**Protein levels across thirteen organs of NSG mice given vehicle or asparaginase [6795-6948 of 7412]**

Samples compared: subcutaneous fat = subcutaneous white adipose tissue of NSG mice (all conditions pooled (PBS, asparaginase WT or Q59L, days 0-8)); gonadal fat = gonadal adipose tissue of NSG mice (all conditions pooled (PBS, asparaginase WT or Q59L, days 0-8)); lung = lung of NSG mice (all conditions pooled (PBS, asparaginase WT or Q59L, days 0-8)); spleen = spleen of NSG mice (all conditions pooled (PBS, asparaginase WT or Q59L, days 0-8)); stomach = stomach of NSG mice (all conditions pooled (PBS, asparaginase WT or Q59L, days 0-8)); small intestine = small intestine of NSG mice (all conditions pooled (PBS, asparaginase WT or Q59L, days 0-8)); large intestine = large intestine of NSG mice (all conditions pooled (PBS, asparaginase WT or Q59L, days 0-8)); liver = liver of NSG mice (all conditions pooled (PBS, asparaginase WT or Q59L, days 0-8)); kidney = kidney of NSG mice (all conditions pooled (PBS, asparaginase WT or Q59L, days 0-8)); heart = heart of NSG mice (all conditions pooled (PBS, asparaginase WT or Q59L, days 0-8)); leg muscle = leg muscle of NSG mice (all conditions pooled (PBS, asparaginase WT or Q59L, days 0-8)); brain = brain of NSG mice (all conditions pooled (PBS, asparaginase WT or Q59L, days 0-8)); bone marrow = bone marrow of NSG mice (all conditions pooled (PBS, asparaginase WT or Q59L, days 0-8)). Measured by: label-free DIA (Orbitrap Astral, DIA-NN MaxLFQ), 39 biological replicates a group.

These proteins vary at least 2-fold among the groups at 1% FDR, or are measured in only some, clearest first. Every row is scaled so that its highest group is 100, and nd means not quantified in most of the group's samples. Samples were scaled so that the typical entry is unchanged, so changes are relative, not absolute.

Gene name	Protein name	subcutaneous fat	gonadal fat	lung	spleen	stomach	small intestine	large intestine	liver	kidney	heart	leg muscle	brain	bone marrow
Men1	Menin	nd	37	86	52	100	84	50	nd	nd	nd	nd	46	49
Polrmt	DNA-directed RNA polymerase, mitochondrial	nd	39	nd	nd	42	nd	33	75	56	100	nd	45	nd
Stard13	StAR-related lipid transfer protein 13	nd	51	100	nd	49	nd	41	47	nd	nd	nd	nd	nd
Mief1	Mitochondrial dynamics protein MID51	nd	54	nd	nd	50	nd	42	nd	74	100	nd	79	nd
Brd2	Bromodomain-containing protein 2	55	55	78	50	57	100	70	40	67	nd	nd	62	67
Satb2	DNA-binding protein SATB2	nd	nd	nd	nd	nd	nd	100	nd	nd	nd	nd	38	nd
Clcn7	H(+)/Cl(-) exchange transporter 7	66	54	61	95	nd	nd	42	nd	nd	nd	nd	100	77
Adarb1	Double-stranded RNA-specific editase 1	45	46	90	38	48	nd	42	nd	nd	nd	nd	100	51
Utp3	Something about silencing protein 10	nd	nd	40	nd	41	82	54	75	nd	nd	nd	70	100
Gk5	Glycerol kinase 5	nd	nd	nd	nd	100	nd	36	nd	91	nd	nd	nd	42
Dnajc4	DnaJ homolog subfamily C member 4	nd	31	nd	nd	nd	nd	34	nd	nd	100	nd	nd	nd
Kif15	Kinesin-like protein KIF15	nd	nd	nd	91	nd	54	38	nd	nd	nd	nd	nd	100
Thbs3	Thrombospondin-3	70	43	52	nd	100	nd	70	nd	nd	nd	nd	nd	nd
Cip2a	Protein CIP2A	nd	nd	nd	100	nd	nd	46	nd	nd	nd	nd	nd	100
Ube2v1	Ubiquitin-conjugating enzyme E2 variant 1	nd	nd	45	100	nd	nd	nd	nd	nd	nd	nd	nd	nd
Brix1	Ribosome biogenesis protein BRX1 homolog	54	56	77	100	80	nd	59	51	60	nd	nd	47	97
Tecpr2	Tectonin beta-propeller repeat containing 2	nd	nd	nd	45	nd	nd	nd	nd	nd	nd	nd	100	nd
Acap1	Arf-GAP with coiled-coil, ANK repeat and PH domain-containing protein 1	nd	nd	nd	45	nd	nd	nd	nd	nd	nd	nd	nd	100
AW551984	von Willebrand factor A domain-containing protein 5A	nd	nd	nd	nd	49	nd	74	nd	nd	nd	nd	100	nd
Abhd2	Monoacylglycerol lipase ABHD2	nd	nd	nd	nd	100	nd	38	nd	73	nd	nd	nd	nd
Trim65	E3 ubiquitin-protein ligase TRIM65	79	66	98	100	82	87	96	45	68	nd	nd	40	nd
Usp12	Ubiquitin carboxyl-terminal hydrolase 12	nd	nd	67	nd	nd	nd	nd	nd	43	nd	nd	100	nd
Mid1ip1	Mid1-interacting protein 1	88	76	100	nd	48	73	46	nd	nd	nd	nd	51	nd
Mxra7	Matrix-remodeling-associated protein 7	nd	nd	100	nd	75	nd	35	nd	nd	nd	nd	nd	nd
Frs2	Fibroblast growth factor receptor substrate 2	nd	nd	44	nd	nd	nd	62	nd	nd	nd	nd	100	nd
Tle5	TLE family member 5	52	49	49	nd	62	100	52	58	35	52	nd	72	38
Cactin	Splicing factor Cactin	64	60	62	80	53	100	50	nd	nd	nd	nd	40	74
Maged1	Melanoma-associated antigen D1	67	70	nd	66	60	nd	44	63	nd	nd	nd	100	nd
Flywch1	FLYWCH-type zinc finger-containing protein 1	nd	nd	50	nd	nd	nd	51	nd	nd	nd	nd	100	nd
Fdx1	Adrenodoxin, mitochondrial	nd	nd	nd	nd	nd	nd	nd	100	35	nd	nd	nd	nd
Bcl9l	B-cell CLL/lymphoma 9-like protein	66	67	65	nd	78	94	66	100	93	nd	nd	50	nd
Syt6	Synaptotagmin-6	nd	nd	nd	nd	nd	nd	30	nd	nd	nd	nd	100	nd
Nkiras2	NF-kappa-B inhibitor-interacting Ras-like protein 2	nd	nd	37	nd	100	72	69	nd	nd	nd	nd	nd	nd
Alg3	Dol-P-Man:Man(5)GlcNAc(2)-PP-Dol alpha-1,3-mannosyltransferase	57	44	66	73	100	81	99	87	54	nd	81	50	60
Cyp4a12a	Cytochrome P450 4A12A	nd	nd	nd	nd	nd	nd	nd	100	52	nd	nd	nd	nd
Nfya	Nuclear transcription factor Y subunit alpha	nd	47	77	nd	41	nd	65	nd	100	nd	nd	44	nd
Kiaa1549	UPF0606 protein KIAA1549	nd	nd	nd	nd	nd	nd	nd	nd	nd	nd	46	100	nd
Ddx55	ATP-dependent RNA helicase DDX55	nd	nd	64	41	39	100	57	nd	nd	nd	nd	nd	44
Rims1	Regulating synaptic membrane exocytosis protein 1	nd	nd	nd	nd	51	nd	37	nd	nd	nd	nd	100	nd
Jmjd7	Bifunctional peptidase and (3S)-lysyl hydroxylase Jmjd7	nd	86	nd	50	nd	nd	51	nd	76	100	nd	34	nd
Taf11	Transcription initiation factor TFIID subunit 11	62	54	57	43	55	100	58	90	63	80	nd	90	nd
Smpdl3b	Acid sphingomyelinase-like phosphodiesterase 3b	61	63	nd	nd	57	100	36	nd	nd	nd	nd	nd	nd
Msi1	RNA-binding protein Musashi homolog 1	nd	nd	nd	nd	nd	43	nd	nd	nd	nd	nd	100	nd
Cd84	SLAM family member 5	50	58	46	89	nd	nd	nd	nd	nd	nd	nd	nd	100
Retreg3	Reticulophagy regulator 3	95	91	88	68	79	83	76	98	42	nd	nd	100	71
Q91WD4	UPF0415 protein C7orf25 homolog	nd	47	44	nd	55	nd	56	100	66	nd	nd	67	69
Fchsd2	F-BAR and double SH3 domains protein 2	nd	67	100	66	72	71	77	58	nd	nd	nd	82	46
Fsd1l	FSD1-like protein	nd	nd	nd	nd	nd	60	48	nd	nd	nd	nd	100	nd
P3h3	Prolyl 3-hydroxylase 3	100	nd	85	nd	nd	nd	37	nd	nd	nd	nd	nd	nd
Rrp1b	Ribosomal RNA processing protein 1 homolog B	100	77	59	54	43	60	46	82	50	nd	nd	nd	51
Sytl2	Synaptotagmin-like protein 2	nd	nd	46	nd	100	nd	69	nd	nd	nd	nd	42	nd
Pikfyve	1-phosphatidylinositol 3-phosphate 5-kinase	68	57	61	86	55	nd	49	51	69	nd	nd	100	69
Ulk3	Serine/threonine-protein kinase ULK3	nd	36	44	61	49	nd	41	nd	nd	47	nd	100	nd
Vldlr	Very low-density lipoprotein receptor	61	61	48	nd	43	nd	nd	nd	63	95	100	77	nd
Rnpc3	RNA-binding region-containing protein 3	nd	nd	47	90	58	nd	50	nd	nd	nd	nd	68	100
Nedd1	Protein NEDD1	nd	46	56	88	67	nd	71	57	57	nd	nd	nd	100
Phf10	PHD finger protein 10	nd	nd	62	80	43	100	70	nd	76	nd	nd	49	92
Cit	Citron Rho-interacting kinase	nd	nd	nd	45	nd	nd	59	nd	nd	nd	nd	100	59
Tcap	Telethonin	nd	nd	nd	nd	nd	nd	nd	nd	nd	68	100	nd	nd
Riok2	Serine/threonine-protein kinase RIO2	nd	59	45	80	59	100	71	99	nd	nd	nd	nd	77
Slc13a3	Na(+)/dicarboxylate cotransporter 3	nd	nd	nd	nd	nd	nd	nd	nd	100	nd	nd	37	nd
Lrrc75a	Leucine-rich repeat-containing protein 75A	nd	nd	45	nd	nd	nd	44	nd	nd	nd	nd	100	nd
Osbpl7	Oxysterol-binding protein	nd	nd	57	54	41	nd	100	nd	nd	nd	nd	72	92
Anapc5	Anaphase-promoting complex subunit 5	55	62	79	93	61	82	55	nd	49	nd	nd	93	100
9330159F19Rik	RIKEN cDNA 9330159F19 gene	90	100	46	nd	75	nd	39	nd	nd	nd	77	nd	nd
Asdurf	Asnsd1 upstream reading frame	nd	54	nd	nd	nd	64	56	100	55	nd	nd	40	nd
Pdf	Peptide deformylase, mitochondrial	nd	61	nd	nd	48	nd	51	100	nd	nd	nd	59	nd
Entpd3	Ectonucleoside triphosphate diphosphohydrolase 3	nd	nd	nd	nd	43	nd	55	nd	nd	nd	nd	100	nd
Mettl14	N(6)-adenosine-methyltransferase non-catalytic subunit METTL14	nd	nd	60	89	73	100	88	nd	66	nd	nd	47	85
Rere	Arginine-glutamic acid dipeptide repeats protein	57	nd	56	nd	41	74	74	nd	100	nd	nd	33	nd
Dph2	2-(3-amino-3-carboxypropyl)histidine synthase subunit 2	47	60	nd	90	63	nd	51	71	nd	nd	nd	100	93
Bag4	BAG family molecular chaperone regulator 4	52	63	nd	nd	40	nd	56	100	78	nd	nd	92	nd
Nbn	Nibrin	44	61	59	98	64	100	56	71	nd	nd	nd	nd	98
Khnyn	Protein KHNYN	nd	46	87	70	77	nd	87	88	53	nd	nd	69	100
Chmp4c	Charged multivesicular body protein 4c	nd	nd	44	nd	55	nd	100	nd	nd	nd	nd	nd	nd
Akap10	A-kinase anchor protein 10, mitochondrial	57	57	61	74	51	66	46	nd	69	nd	nd	100	71
Akap6	A-kinase anchor protein 6	nd	nd	nd	nd	nd	nd	34	nd	nd	100	93	69	nd
Saraf	Store-operated calcium entry-associated regulatory factor	100	90	49	42	nd	nd	nd	nd	nd	nd	nd	93	nd
Pwp2	Periodic tryptophan protein 2 homolog	73	60	nd	73	65	84	71	100	nd	nd	nd	40	79
Tmem181a	Transmembrane protein 181A	nd	nd	nd	nd	81	41	100	nd	nd	nd	nd	57	nd
Kbtbd4	Kelch repeat and BTB domain-containing protein 4	nd	38	48	87	65	nd	48	nd	nd	nd	nd	77	100
Cdh17	Cadherin-17	nd	nd	nd	nd	nd	100	68	nd	nd	nd	nd	nd	nd
Dym	Dymeclin	49	45	nd	89	81	nd	76	nd	nd	nd	nd	68	100
Sergef	Secretion-regulating guanine nucleotide exchange factor	60	70	nd	nd	56	nd	58	54	100	83	nd	83	45
Mtrfr	Mitochondrial translation release factor in rescue	nd	nd	nd	nd	nd	nd	nd	96	nd	100	nd	40	nd
Nos1ap	Carboxyl-terminal PDZ ligand of neuronal nitric oxide synthase protein	nd	51	38	56	83	100	73	70	75	nd	nd	56	nd
Terf2ip	Telomeric repeat-binding factor 2-interacting protein 1	49	49	67	56	52	84	80	63	100	nd	nd	96	54
Ociad2	OCIA domain-containing protein 2	nd	nd	nd	nd	100	nd	99	nd	nd	nd	nd	49	nd
Orm2	Alpha-1-acid glycoprotein 2	50	24	75	nd	nd	nd	nd	68	31	99	100	nd	nd
Cep55	Centrosomal protein of 55 kDa	nd	nd	nd	nd	nd	100	35	nd	nd	nd	nd	nd	98
Surf2	Surfeit locus protein 2	nd	59	43	52	48	100	57	56	44	nd	nd	41	45
Ano8	Anoctamin-8	nd	40	nd	nd	nd	nd	nd	nd	nd	nd	nd	100	nd
Fbxw8	F-box/WD repeat-containing protein 8	78	87	100	48	68	nd	58	nd	nd	nd	nd	nd	43
Dcp1a	mRNA-decapping enzyme 1A	59	52	55	63	52	78	65	55	100	62	nd	65	48
Otud5	OTU domain-containing protein 5	nd	nd	nd	100	nd	nd	45	nd	50	nd	nd	54	69
Chd2	Chromodomain-helicase-DNA-binding protein 2	nd	nd	100	nd	67	96	73	nd	nd	nd	nd	44	nd
Bet1	BET1 homolog	70	46	76	nd	74	81	62	80	100	nd	nd	nd	nd
Ahi1	Jouberin	nd	nd	nd	nd	nd	nd	27	nd	nd	nd	nd	100	nd
Abcd4	Lysosomal cobalamin transporter ABCD4	74	69	70	nd	64	nd	53	nd	100	nd	nd	42	nd
Eef1akmt2	EEF1A lysine methyltransferase 2	98	100	49	nd	85	86	89	nd	82	nd	nd	87	80
Aadat	Kynurenine/alpha-aminoadipate aminotransferase, mitochondrial	nd	nd	nd	nd	nd	nd	nd	61	100	nd	nd	nd	nd
Fbxo9	F-box only protein 9	nd	nd	100	90	69	nd	70	nd	nd	nd	nd	41	79
Trps1	Zinc finger transcription factor Trps1	nd	46	nd	nd	nd	nd	nd	nd	100	nd	nd	nd	nd
Psd3	PH and SEC7 domain-containing protein 3	nd	nd	nd	nd	29	nd	nd	nd	nd	nd	nd	100	nd
Tmem176a	Transmembrane protein 176A	nd	nd	71	61	nd	nd	28	nd	100	nd	nd	nd	nd
Nol8	Nucleolar protein 8	nd	41	nd	65	50	100	49	96	51	nd	nd	nd	nd
Riok1	Serine/threonine-protein kinase RIO1	nd	nd	62	100	75	28	56	nd	nd	nd	nd	nd	97
Q80X32	UPF0461 protein C5orf24 homolog	nd	nd	86	nd	40	100	49	nd	nd	nd	nd	55	nd
Itprip	Inositol 1,4,5-trisphosphate receptor-interacting protein	nd	nd	nd	44	nd	nd	nd	nd	nd	nd	nd	nd	100
Gnai3	Guanine nucleotide-binding protein G(i) subunit alpha-3	nd	69	100	68	71	nd	77	nd	nd	nd	nd	49	58
Ecd	Protein ecdysoneless homolog	nd	69	44	79	65	100	83	82	67	nd	nd	54	71
Nacc1	Nucleus accumbens-associated protein 1	nd	42	64	nd	57	nd	69	nd	nd	nd	nd	100	39
Sppl2b	Signal peptide peptidase-like 2B	nd	nd	nd	100	nd	nd	nd	nd	nd	nd	nd	39	90
F13b	Coagulation factor XIII B chain	100	61	48	nd	nd	nd	nd	nd	nd	68	78	nd	nd
Ppan	Suppressor of SWI4 1 homolog	nd	58	42	86	56	100	59	79	nd	nd	nd	nd	84
Gabpb2	GA-binding protein subunit beta-2	81	64	48	78	53	64	100	66	57	nd	nd	nd	60
Rapgef3	Rap guanine nucleotide exchange factor 3	81	nd	100	nd	nd	nd	nd	nd	69	nd	nd	33	nd
Ints12	Integrator complex subunit 12	58	64	85	35	100	57	77	75	73	nd	nd	54	49
Rbm4	RNA-binding protein 4	nd	50	nd	59	56	57	53	80	67	nd	nd	100	63
Gtf2h1	General transcription factor IIH subunit 1	nd	nd	nd	90	47	100	57	nd	nd	nd	nd	37	85
Sec14l3	SEC14-like 3 (S. cerevisiae)	nd	nd	100	nd	nd	nd	nd	nd	18	nd	nd	nd	nd
Trmt112	Multifunctional methyltransferase subunit TRM112-like protein	nd	55	41	73	nd	nd	39	62	59	nd	nd	100	75
Ackr1	Atypical chemokine receptor 1	47	48	nd	83	nd	nd	nd	nd	nd	nd	nd	nd	100
Slc25a44	Solute carrier family 25 member 44	nd	45	nd	nd	43	nd	nd	nd	nd	nd	nd	100	nd
Unk	RING finger protein unkempt homolog	56	50	63	68	61	95	73	100	91	80	nd	68	48
Kif22	Kinesin-like protein KIF22	nd	nd	nd	89	nd	nd	29	nd	nd	nd	nd	nd	100
Atg2a	Autophagy-related protein 2 homolog A	61	54	93	94	88	nd	49	78	56	nd	nd	95	100
Plekhm1	Pleckstrin homology domain-containing family M member 1	100	90	62	63	57	nd	99	nd	88	nd	nd	44	69
Hspbap1	HSPB1-associated protein 1	nd	nd	100	58	45	nd	38	nd	nd	nd	nd	40	50
Nbas	Neuroblastoma amplified sequence	79	86	78	78	100	75	58	67	42	62	57	82	76
Ngdn	Neuroguidin	nd	100	33	52	95	77	77	80	68	nd	nd	nd	68
Dapk1	Death-associated protein kinase 1	81	69	100	84	nd	nd	45	80	77	nd	nd	93	nd
St8sia1	Alpha-N-acetylneuraminide alpha-2,8-sialyltransferase	nd	nd	nd	nd	nd	nd	nd	nd	100	nd	nd	37	nd
Trappc6a	Trafficking protein particle complex subunit 6A	43	47	nd	nd	66	nd	100	nd	nd	nd	nd	nd	53
Fa2h	Fatty acid 2-hydroxylase	nd	nd	nd	nd	100	nd	63	nd	nd	nd	nd	50	nd
Mbl1	Mannose-binding protein A	95	74	59	nd	nd	nd	nd	81	nd	100	nd	nd	81
Ferry3	FERRY endosomal RAB5 effector complex subunit 3	60	51	48	75	49	nd	45	nd	77	nd	nd	100	82
Erich5	Glutamate-rich protein 5	nd	nd	nd	nd	100	nd	40	nd	nd	nd	nd	89	nd
Kmt2b	Histone-lysine N-methyltransferase 2B	nd	nd	63	91	nd	93	68	nd	nd	nd	nd	48	100
Snrnp27	U4/U6.U5 small nuclear ribonucleoprotein 27 kDa protein	nd	nd	46	63	56	nd	100	73	91	nd	nd	61	90
Elf1	ETS-related transcription factor Elf-1	nd	nd	46	60	34	100	57	nd	62	nd	nd	nd	70
Mpp3	MAGUK p55 subfamily member 3	nd	nd	nd	nd	nd	nd	nd	nd	nd	nd	41	100	nd
Rsbn1	Lysine-specific demethylase 9	nd	nd	44	78	nd	nd	57	nd	nd	nd	nd	39	100
Nop16	Nucleolar protein 16	39	37	45	63	43	nd	69	100	82	nd	nd	49	60
Acvr1b	Activin receptor type-1B	nd	nd	38	nd	nd	nd	nd	nd	nd	nd	nd	100	nd
Mtcl2	Microtubule cross-linking factor 2	nd	52	100	67	46	nd	50	nd	nd	nd	nd	51	62
Sap130	Histone deacetylase complex subunit SAP130	57	51	66	53	44	100	51	43	46	nd	nd	37	49
Borcs7	BLOC-1-related complex subunit 7	51	51	57	nd	41	nd	46	52	48	88	100	68	nd
Grpel2	GrpE protein homolog 2, mitochondrial	nd	48	nd	73	100	94	58	65	65	95	nd	56	nd
Tcf20	Transcription factor 20	nd	47	52	nd	50	95	56	81	nd	nd	nd	100	nd
Lyve1	Lymphatic vessel endothelial hyaluronic acid receptor 1	100	58	68	81	47	nd	81	nd	nd	nd	nd	nd	nd
Zdhhc20	Palmitoyltransferase ZDHHC20	nd	nd	63	47	75	100	80	nd	nd	nd	nd	66	52
Dhx32	Putative pre-mRNA-splicing factor ATP-dependent RNA helicase DHX32	75	100	48	nd	83	nd	80	nd	nd	nd	nd	nd	nd
Gpatch8	G patch domain-containing protein 8	nd	54	48	49	79	100	73	61	77	nd	nd	58	64